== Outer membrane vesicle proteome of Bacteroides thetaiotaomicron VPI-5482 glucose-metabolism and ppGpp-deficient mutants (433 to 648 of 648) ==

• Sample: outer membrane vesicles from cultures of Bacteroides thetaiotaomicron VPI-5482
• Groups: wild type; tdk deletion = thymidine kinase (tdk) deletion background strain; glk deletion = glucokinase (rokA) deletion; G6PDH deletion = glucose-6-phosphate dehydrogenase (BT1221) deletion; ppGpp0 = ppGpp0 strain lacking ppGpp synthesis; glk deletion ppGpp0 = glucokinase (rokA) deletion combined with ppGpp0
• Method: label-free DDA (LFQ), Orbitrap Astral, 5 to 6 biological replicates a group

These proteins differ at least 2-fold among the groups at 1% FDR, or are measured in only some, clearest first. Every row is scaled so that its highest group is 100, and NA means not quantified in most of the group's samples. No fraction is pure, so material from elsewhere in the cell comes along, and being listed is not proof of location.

gene	accession	protein name	wild type	tdk deletion	glk deletion	G6PDH deletion	ppGpp0	glk deletion ppGpp0
BT_2821	Q8A3Y3	SusD homolog	56	64	100	34	74	77
rpsP	Q9RQ15	Small ribosomal subunit protein bS16	32	13	NA	36	100	NA
BT_2819	Q8A3Y5	SusD homolog	52	57	100	36	56	77
BT_1227	Q8A8E0	Lipoprotein	72	77	59	100	77	39
BT_3841	Q8A130	FKBP-type peptidyl-prolyl cis-transisomerase (Trigger factor)	9	31	7	17	100	9
BT_1194	Q8A8H3	Outer membrane protein, OmpA family	41	40	63	93	39	100
BT_3244	Q8A2R1	BACON domain-containing protein	81	75	100	26	85	32
BT_p548218	Q8ABY0	DUF4493 domain-containing protein	82	100	53	61	98	32
BT_0066	Q8ABP4	Major outer membrane protein OmpA	54	47	100	99	31	49
BT_2656	Q8A4E3	ATPase, F complex, subunit A	NA	NA	12	100	NA	NA
BT_3560	Q8A1U8	TonB-dependent receptor	78	71	29	100	63	69
BT_1284	Q8A890	Putative endo-beta-N-acetylglucosaminidase F1 (Mannosyl-glycoprotein endo-beta-N-acetyl-glucosaminidase F1)	41	63	100	NA	34	62
BT_3866	Q8A105	carbamoyl-phosphate synthase (glutamine-hydrolyzing) (EC 6.3.5.5) (Carbamoyl-phosphate synthetase ammonia chain)	10	20	9	15	100	NA
pfp	Q8AB05	Pyrophosphate--fructose 6-phosphate 1-phosphotransferase	23	17	NA	21	100	NA
BT_2195	Q8A5P3	SusD homolog	83	86	45	58	100	28
BT_4614	Q89YW7	META domain-containing protein	48	40	59	100	48	67
BT_1044	Q8A8X3	Putative secreted endoglycosidase, GH family 18	41	42	53	48	100	58
BT_2659	Q8A4E0	DUF3868 domain-containing protein	13	NA	12	100	NA	NA
BT_3313	Q8A2J2	DUF5125 domain-containing protein	87	77	70	41	100	60
BT_1789	Q8A6T7	Aminopeptidase	100	83	19	28	100	48
BT_1200	Q8A8G7	DUF4251 domain-containing protein	52	54	57	100	40	37
rplS	Q8A4V8	Large ribosomal subunit protein bL19	32	21	NA	31	100	16
BT_3913	Q8A0V8	DUF5034 domain-containing protein	98	70	25	NA	100	NA
BT_1007	Q8A910	Putative lipoprotein	80	61	40	100	76	52
BT_0316	Q8AAZ6	Putative hemin receptor	69	67	45	100	61	48
tsf	Q8A0Z3	Elongation factor Ts	16	NA	NA	24	100	NA
BT_3574	Q8A1T4	OMP_b-brl domain-containing protein	56	50	33	100	NA	NA
BT_3521	Q8A1Y7	Alpha-1,6-mannanase	80	100	84	45	51	85
rplQ	Q8A4A3	Large ribosomal subunit protein bL17	11	18	NA	30	100	NA
BT_0344	Q8AAW8	DUF4129 domain-containing protein	50	41	13	92	100	39
BT_p548221	Q8ABX7	PepSY_like domain-containing protein	17	NA	20	100	NA	21
BT_3665	Q8A1J6	Alpha-L-fucosidase	36	53	68	66	19	100
BT_3104	Q8A351	Glug domain-containing protein	57	75	81	36	43	100
BT_3715	Q8A1F1	NigD-like protein	95	100	48	65	97	49
BT_4120	Q8A0A1	Fibronectin, type III	23	NA	100	53	NA	58
BT_4738	Q89YJ3	Formate acetyltransferase (EC 2.3.1.54) (Pyruvate formate-lyase)	12	NA	NA	13	100	NA
BT_0271	Q8AB40	DUF5007 domain-containing protein	58	28	64	31	100	78
BT_1538	Q8A7I6	Peptidoglycan hydrolase	83	80	46	86	100	59
BT_3630	Q8A1M9	Putative lipoprotein	73	49	47	100	86	85
BT_2109	Q8A5X7	Galactose-binding-like protein	72	100	37	NA	79	46
rpsQ1	Q8A485	Small ribosomal subunit protein uS17A	9	16	9	NA	100	8
BT_0272	Q8AB39	SusC homolog	59	26	100	60	80	100
rplD	Q8A477	Large ribosomal subunit protein uL4	18	17	NA	9	100	11
BT_4349	Q89ZM8	Periplasmic heavy metal sensor	NA	NA	26	100	NA	24
BT_0277	Q8AB34	Coagulation factor 5/8 type, C-terminal	57	32	46	53	100	58
BT_1182	Q8A8I5	Polysaccharide deacetylase	36	35	100	67	43	75
rpsC	Q8A482	Small ribosomal subunit protein uS3	18	NA	NA	NA	100	7
BT_3120	Q8A335	MAC/Perforin domain protein	67	90	27	NA	100	NA
BT_1043	Q8A8X4	SusD homolog	50	47	87	63	97	100
BT_1630	Q8A795	SusD homolog	84	100	87	50	75	100
BT_1826	Q8A6Q1	MepB protein	40	32	26	100	43	24
BT_2289	Q8A5F0	Conserved protein found in conjugate transposon	NA	NA	32	100	NA	NA
BT_0361	Q8AAV3	SusD homolog	79	100	53	87	33	64
BT_1530	Q8A7J4	Putative outer membrane protein OprM	49	53	41	95	50	100
BT_0960	Q8A957	Putative TonB-dependent outer membrane receptor	54	46	36	100	54	43
BT_1922	Q8A6G2	Putative N-acetylmuramoyl-L-alanine amidase	NA	26	36	100	34	NA
BT_3438	Q8A268	Lipocalin-like domain-containing protein	89	100	39	74	100	48
BT_3463	Q8A243	DUF4292 domain-containing protein	51	55	45	100	52	54
BT_1631	Q8A794	SusC homolog	64	83	87	48	60	100
kduI2	Q8A0B5	4-deoxy-L-threo-5-hexosulose-uronate ketol-isomerase 2	100	84	32	42	89	89
BT_3296	Q8A2K9	SusD homolog	100	55	53	45	87	46
BT_2828	Q8A3X6	Putative lipoprotein	57	45	41	100	58	41
BT_3875	Q8A0Z6	50S ribosomal protein L13	19	NA	NA	NA	100	NA
BT_3594	Q8A1R5	Fibronectin type-III domain-containing protein	95	90	48	100	43	50
BT_1040	Q8A8X7	SusC homolog	65	74	87	100	46	96
BT_2200	Q8A5N8	GxGYxY sequence motif-containing protein	68	64	44	38	100	45
BT_4368	Q89ZK9	TPR_REGION domain-containing protein	59	62	71	100	49	84
BT_4000	Q8A0M1	DUF5683 domain-containing protein	53	55	31	100	47	44
BT_4084	Q8A0D7	DUF5005 domain-containing protein	64	55	100	36	93	68
BT_0276	Q8AB35	Concanavalin A-like lectin/glucanase	55	34	34	37	100	37
BT_0197	Q8ABB3	DUF2490 domain-containing protein	70	53	49	100	69	40
BT_3905	Q8A0W6	Putative alkaline protease aprF	54	47	54	100	53	46
BT_1039	Q8A8X8	SusD homolog	70	79	79	100	46	89
BT_1036	Q8A8Y1	Coagulation factor 5/8 type, C-terminal	69	81	84	100	42	79
BT_0747	Q8A9R8	Putative phosphatidylinositol-4-phosphate 5-kinase	88	71	33	77	100	58
BT_3577	Q8A1T1	Putative protease	95	98	49	80	100	63
BT_1629	Q8A796	DUF5006 domain-containing protein	50	64	85	48	48	100
BT_2896	Q8A3Q8	NHL repeat protein	27	28	100	31	NA	62
BT_3310	Q8A2J5	SusC homolog	84	85	100	48	99	80
BT_1118	Q8A8P9	SusD homolog	53	46	71	100	75	80
BT_3330	Q8A2H5	DUF5017 domain-containing protein	72	74	57	100	86	44
BT_0236	Q8AB74	Dipeptidyl-peptidase (EC 3.4.14.-)	87	86	30	100	86	61
BT_1038	Q8A8X9	Putative secreted endoglycosidase	66	79	83	97	44	100
BT_4376	Q89ZK1	Lipopolysaccharide-assembly	44	42	43	100	44	46
BT_1314	Q8A860	Dipeptidyl-peptidase VI	50	51	41	100	54	58
BT_0766	Q8A9P9	TPR_REGION domain-containing protein	46	46	52	100	42	47
BT_0237	Q8AB73	Dipeptidyl-peptidase (EC 3.4.14.-)	100	98	39	88	92	99
rplV	Q8A481	Large ribosomal subunit protein uL22	15	NA	NA	NA	100	NA
BT_4660	Q89YS1	SusC homolog	53	51	61	100	51	45
BT_1773	Q8A6V3	SusD homolog	78	100	75	77	82	48
BT_3485	Q8A223	DUF4973 domain-containing protein	72	100	91	40	46	65
BT_3845	Q8A126	Inosine-5'-monophosphate dehydrogenase (IMP dehydrogenase) (IMPD) (IMPDH) (EC 1.1.1.205)	24	NA	NA	24	100	NA
BT_1115	Q8A8Q2	Aldo/keto reductase	55	51	69	100	35	45
BT_3952	Q8A0R9	SusC homolog	31	36	100	76	40	69
ileS	Q8A9K9	Isoleucine--tRNA ligase	12	NA	NA	NA	100	NA
BT_2824	Q8A3Y0	Beta-glucanase	39	40	100	45	42	63
BT_3332	Q8A2H3	SusC homolog	51	56	63	100	50	49
BT_1561	Q8A7G3	DUF4783 domain-containing protein	34	29	55	100	58	54
BT_3680	Q8A1I1	SusC homolog	NA	NA	100	19	NA	24
BT_1632	Q8A793	Chitinase	66	76	89	50	67	100
BT_1747	Q8A6X8	Pyruvate-flavodoxin oxidoreductase	18	18	NA	29	100	NA
BT_3496	Q8A212	DUF4973 domain-containing protein	35	46	100	65	60	66
BT_2917	Q8A3N7	DUF4998 domain-containing protein	38	45	100	48	52	64
infC	Q8AAP1	Translation initiation factor IF-3	25	NA	NA	34	100	NA
BT_3846	Q8A125	Peptidyl-prolyl cis-trans isomerase	100	48	29	61	65	NA
BT_1028	Q8A8Y9	SusD homolog	68	58	100	36	69	87
BT_0153	Q8ABF7	DUF4595 domain-containing protein	58	52	38	100	75	49
BT_3771	Q8A195	3-oxoacyl-[acyl-carrier-protein] reductase (EC 1.1.1.100)	25	NA	NA	25	100	NA
BT_3953	Q8A0R8	SusD homolog	47	56	87	47	100	79
BT_p548229	Q8ABW9	Fimbrillin family protein	93	84	38	89	100	31
BT_4470	Q89ZA7	SusC homolog	53	52	58	100	27	34
BT_0644	Q8AA21	Pyruvate, phosphate dikinase (EC 2.7.9.1)	NA	100	NA	NA	18	NA
BT_2918	Q8A3N6	DUF4959 domain-containing protein	27	NA	100	34	53	73
rpsL	Q8A472	Small ribosomal subunit protein uS12	22	21	NA	14	100	48
alaS	Q8A0M6	Alanine--tRNA ligase	NA	NA	21	100	26	31
rplO	Q8A495	Large ribosomal subunit protein uL15	22	NA	NA	23	100	26
BT_1759	Q8A6W7	Levanase (2,6-beta-D-fructofuranosidase)	89	87	40	55	100	85
BT_4087	Q8A0D4	DUF4961 domain-containing protein	36	17	100	23	61	44
BT_0315	Q8AAZ7	Vitellogenin II	60	58	41	100	53	48
cysS	Q8A2F4	Cysteine--tRNA ligase	31	NA	NA	NA	100	NA
BT_1162	Q8A8K5	Putative outer membrane protein	45	42	47	66	53	100
BT_2486	Q8A4W1	DUF4988 domain-containing protein	51	46	34	100	78	28
BT_0324	Q8AAY8	DUF4252 domain-containing protein	74	55	53	100	51	27
susE	G8JZT0	Outer membrane protein SusE	75	72	100	40	53	65
BT_4456	Q89ZC1	Putative electron transport protein	55	100	15	72	18	NA
BT_4411	Q89ZG6	DUF4627 domain-containing protein	45	42	56	100	45	58
BT_2620	Q8A4H9	Alpha-glucosidase	65	99	100	53	43	100
rpsH	Q8A490	Small ribosomal subunit protein uS8	34	NA	NA	34	100	NA
BT_4710	Q89YM1	Concanavalin A-like lectin/glucanase	72	80	100	37	71	49
BT_3523	Q8A1Y5	Concanavalin A-like lectin/glucanase	75	100	69	48	57	82
BT_2510	Q8A4T7	Malate dehydrogenase	NA	NA	NA	35	100	NA
BT_3295	Q8A2L0	DUF4973 domain-containing protein	98	50	57	60	100	46
BT_4335	Q89ZP1	Outer membrane lipoprotein-sorting protein	48	46	41	100	43	40
rplC	Q8A476	Large ribosomal subunit protein uL3	28	22	NA	24	100	NA
BT_2965	Q8A3I9	DUF4998 domain-containing protein	69	73	32	NA	100	40
BT_3930	Q8A0U1	SPOR domain-containing protein	62	56	54	100	NA	38
BT_0658	Q8AA07	Gly-zipper_Omp domain-containing protein	85	50	60	100	77	76
rpsM	Q8A499	Small ribosomal subunit protein uS13	18	NA	NA	29	100	NA
BT_0910	Q8A9A5	Magnesium chelatase, subunit I	21	NA	NA	13	100	NA
BT_2217	Q8A5M1	Inhibitor_I69 domain-containing protein	54	52	NA	35	100	NA
BT_3493	Q8A215	Putative outer membrane protein, probably involved in nutrient binding	32	45	100	43	31	82
BT_1772	Q8A6V4	Glycosyltransferase WbsX	85	100	68	68	69	45
BT_2070	Q8A616	Citrate synthase	55	91	NA	16	100	NA
BT_2861	Q8A3U3	Putative outer membrane protein	52	45	67	100	55	61
BT_4659	Q89YS2	SusD homolog	60	51	61	100	57	46
BT_0364	Q8AAV0	SusC homolog	NA	31	100	NA	NA	80
BT_2165	Q8A5S3	Two-component system response regulator	24	15	NA	26	100	16
BT_3723	Q8A1E3	Putative outer membrane protein OmpH	96	100	45	95	86	54
BT_3898	Q8A0X3	TonB	48	42	72	100	44	56
BT_3464	Q8A242	Putative peptidase	44	38	40	100	50	53
BT_3901a	E7MCB0	Conserved hypothetical membrane protein	73	70	49	100	75	57
BT_2460	Q8A4Y7	SusD homolog	43	39	100	51	NA	52
BT_1803	Q8A6S3	MetA-pathway of phenol degradation	100	94	33	67	78	NA
metK	Q8A2T6	S-adenosylmethionine synthase	NA	NA	25	NA	100	NA
BT_1682	Q8A743	SusD homolog	66	40	100	98	NA	96
BT_2504	Q8A4U3	DUF4476 domain-containing protein	56	72	45	100	NA	40
BT_3495	Q8A213	SusD homolog	50	49	68	54	100	69
pckA	Q8A414	Phosphoenolpyruvate carboxykinase (ATP)	33	17	NA	NA	100	NA
BT_1499	Q8A7M5	DNA-binding protein HU	21	NA	NA	53	100	NA
BT_0142	Q8ABG8	Alpha-fucosidase-like protein	56	57	73	100	47	54
BT_3926	Q8A0U5	Putative peptidase	NA	NA	100	98	47	43
BT_4135	Q8A086	SusC homolog	NA	NA	100	29	NA	33
rplT	Q8AAN9	Large ribosomal subunit protein bL20	47	29	NA	34	100	NA
rpsD	Q8A4A1	Small ribosomal subunit protein uS4	36	NA	NA	NA	100	NA
asnS	Q8A0Z8	Asparagine--tRNA ligase	52	36	NA	NA	100	NA
BT_1505	Q8A7L9	Outer membrane protein	NA	NA	38	100	NA	NA
BT_2695	Q8A4A8	FecR domain-containing protein	67	67	74	100	47	62
mnmA1	Q8ABF5	tRNA-specific 2-thiouridylase MnmA 1	NA	NA	27	100	NA	NA
BT_2951	Q8A3K3	SusD homolog	52	49	64	100	79	63
BT_3631	Q8A1M8	Outer membrane insertion signal domain protein	NA	NA	35	100	NA	79
BT_3671	Q8A1J0	SusD homolog	56	58	72	100	58	43
BT_1882	Q8A6J9	Thiamine-monophosphate kinase (TMP kinase) (Thiamine-phosphate kinase) (EC 2.7.4.16)	NA	100	32	NA	NA	42
BT_4472	Q89ZA5	DUF5020 family protein	97	67	45	64	100	71
BT_3999	Q8A0M2	Membrane-bound lytic murein transglycosylase D presursor	100	77	NA	48	87	NA
BT_0174	Q8ABD6	NifU homolog involved in Fe-S cluster formation	36	NA	NA	NA	100	NA
BT_1425	Q8A7U9	DUF541 domain-containing protein	100	82	NA	NA	97	48
BT_1282	Q8A892	Lipoprotein	NA	45	100	NA	NA	60
BT_2436	Q8A511	Putative secreted tripeptidyl aminopeptidase	67	59	68	41	73	100
BT_3648	Q8A1L3	Putative modulator of DNA gyrase	100	66	41	63	NA	58
BT_2798	Q8A406	Carboxy-terminal processing protease	33	35	NA	NA	49	100
BT_1775	Q8A6V1	Galactose-binding-like protein	69	94	47	88	100	NA
BT_4320	Q89ZQ6	Putative zinc protease	100	80	48	51	80	79
BT_0270	Q8AB41	FAS1 domain-containing protein	48	NA	43	NA	100	57
BT_4711	Q89YM0	F5/8 type C domain-containing protein	81	99	100	NA	99	44
rplY	Q89YZ1	Large ribosomal subunit protein bL25	57	60	NA	31	100	NA
BT_3681	Q8A1I0	SusD homolog	NA	NA	100	46	NA	41
rpsI	Q8A0Z5	Small ribosomal subunit protein uS9	NA	NA	NA	38	100	NA
BT_0455	Q8AAK9	Sialidase (Neuraminidase)	46	NA	81	NA	NA	100
BT_4052	Q8A0G9	Putative ABC transporter ATP-binding protein	NA	45	74	NA	47	100
BT_1874	Q8A6K7	SusD homolog	37	32	39	NA	100	40
BT_3175	Q8A2Y0	SusD homolog	74	69	79	45	100	92
BT_0506	Q8AAF9	Beta-hexosaminidase	100	58	NA	36	36	NA
BT_4262	Q89ZV9	Peptidyl-dipeptidase	NA	NA	45	100	NA	54
BT_p548219	Q8ABX9	OMP_b-brl domain-containing protein	59	64	100	67	NA	49
BT_2968	Q8A3I6	SusC homolog	NA	NA	100	NA	NA	46
BT_3897	Q8A0X4	Putative thiol:disulfide interchange protein DsbE	77	88	50	100	92	60
BT_3736	Q8A1D0	YtxH domain-containing protein	NA	NA	62	100	NA	37
BT_1204	Q8A8G3	Carboxypeptidase-like regulatory domain-containing protein	NA	59	NA	100	45	NA
BT_3780	Q8A186	Putative glycosidase, PH117-related	47	88	100	NA	NA	68
BT_2632	Q8A4G7	Metal-independent alpha-mannosidase	NA	NA	47	NA	NA	100
BT_3685	Q8A1H6	Beta-glucanase	50	59	60	79	NA	100
BT_0370	Q8AAU4	Galactokinase	42	58	75	NA	100	NA
BT_0442	Q8AAM2	Glycerophosphoryl diester phosphodiesterase	NA	NA	45	NA	NA	100
BT_2967	Q8A3I7	SusD homolog	NA	NA	100	49	NA	93
BT_0191	Q8ABB9	SusD homolog	57	52	48	46	100	58
BT_2629	Q8A4H0	Putative alpha-1,2-mannosidase	46	63	53	NA	NA	100
BT_3708	Q8A1F8	Alkaline phosphatase III	53	47	NA	NA	100	NA
BT_4363	Q89ZL4	Putative alkaline phosphatase	76	100	NA	NA	83	53
BT_1557	Q8A7G7	DUF4943 domain-containing protein	NA	NA	79	NA	NA	100
BT_3344	Q8A2G1	DUF4973 domain-containing protein	NA	NA	100	NA	NA	89
BT_2622	Q8A4H7	Xylan alpha-1,2-glucuronidase (EC 3.2.1.131)	NA	NA	100	NA	NA	61
BT_1757	Q8A6W9	Fructokinase	NA	100	NA	NA	73	NA
BT_4489	Q89Z88	DUF4270 domain-containing protein	100	87	NA	NA	88	NA
BT_1839	Q8A6N8	Peptidase_S9 domain-containing protein	NA	NA	92	NA	NA	100
BT_2657	Q8A4E2	Putative lipoprotein	NA	NA	NA	100	NA	NA
BT_4412	Q89ZG5	Transglutaminase-like protein	NA	NA	NA	100	NA	NA